**Rat oligodendrocyte precursor cells across nine days of differentiation in culture**

Oligodendrocyte precursor cells were shaken off mixed glial cultures prepared from newborn rat cortex. They were expanded with the mitogens PDGF and bFGF, then switched to a medium containing thyroid hormone (T3), the cytokine CNTF and N-acetylcysteine. This switch drives them to stop dividing and mature into myelin-forming oligodendrocytes. Cells were collected before the switch and after 3, 6 and 9 days.

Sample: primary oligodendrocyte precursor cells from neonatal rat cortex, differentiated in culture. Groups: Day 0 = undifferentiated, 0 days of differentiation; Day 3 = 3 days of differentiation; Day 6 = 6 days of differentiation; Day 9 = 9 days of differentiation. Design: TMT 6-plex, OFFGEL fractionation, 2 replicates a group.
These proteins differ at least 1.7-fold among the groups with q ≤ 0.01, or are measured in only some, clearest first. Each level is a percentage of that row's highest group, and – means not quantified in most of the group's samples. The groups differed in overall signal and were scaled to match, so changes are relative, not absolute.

Serine protease HTRA1 (Htra1) [Q9QZK5]: Day 0 = 8, Day 3 = 14, Day 6 = 47, Day 9 = 100; Monoglyceride lipase (Mgll) [Q8R431]: Day 0 = 8, Day 3 = 23, Day 6 = 61, Day 9 = 100; Solute carrier family 2, facilitated glucose transporter member 1 (Slc2a1) [P11167]: Day 0 = 12, Day 3 = 39, Day 6 = 86, Day 9 = 100; Glutamine synthetase (Glul) [P09606]: Day 0 = 18, Day 3 = 35, Day 6 = 93, Day 9 = 100; Protein Erbb2ip (Erbb2ip) [M0R9T2]: Day 0 = 23, Day 3 = 73, Day 6 = 96, Day 9 = 100; Hydroxymethylglutaryl-CoA synthase, cytoplasmic (Hmgcs1) [P17425]: Day 0 = 45, Day 3 = 100, Day 6 = 28, Day 9 = 25; Protein Edil3 (Edil3) [F1M6P8]: Day 0 = 28, Day 3 = 29, Day 6 = 66, Day 9 = 100; SRC kinase signaling inhibitor 1 (Srcin1) [Q9QXY2]: Day 0 = 31, Day 3 = 100, Day 6 = 61, Day 9 = 60; Heat shock-related 70 kDa protein 2 (Hspa2) [P14659]: Day 0 = 33, Day 3 = 64, Day 6 = 100, Day 9 = 94; Proliferating cell nuclear antigen (Pcna) [P04961]: Day 0 = 100, Day 3 = 43, Day 6 = 36, Day 9 = 39; Solute carrier family 35 member F6 (Slc35f6) [Q5RKH7]: Day 0 = 43, Day 3 = 36, Day 6 = 83, Day 9 = 100; Tubulin beta-3 chain (Tubb3) [Q4QRB4]: Day 0 = 37, Day 3 = 81, Day 6 = 95, Day 9 = 100; Carbonic anhydrase-related protein (Ca8) [Q5PPN4]: Day 0 = 38, Day 3 = 60, Day 6 = 100, Day 9 = 89; V-type proton ATPase subunit S1 (Atp6ap1) [O54715]: Day 0 = 46, Day 3 = 38, Day 6 = 75, Day 9 = 100; CDP-diacylglycerol--inositol 3-phosphatidyltransferase (Cdipt) [P70500]: Day 0 = 46, Day 3 = 40, Day 6 = 88, Day 9 = 100; Amino acid transporter heavy chain SLC3A2 (Slc3a2) [Q794F9]: Day 0 = 52, Day 3 = 42, Day 6 = 84, Day 9 = 100.
Transmembrane emp24 domain-containing protein 2 (Tmed2) [Q63524]: Day 0 = 55, Day 3 = 50, Day 6 = 87, Day 9 = 100.

The proliferation marker PCNA is highest before the switch and drops to under half from day 3 on, in line with exit from the cell cycle. Most of the other varying proteins peak at day 9, and some, among them glutamine synthetase, monoglyceride lipase, HTRA1 and the glucose transporter GLUT1, climb steadily to that peak, while the cholesterol-synthesis enzyme HMGCS1 peaks transiently at day 3. Precursor preparations from mixed glia can carry some astrocytes, and CNTF can also push precursors toward an astrocytic fate, so glial proteins such as glutamine synthetase may partly reflect a shift in cell composition.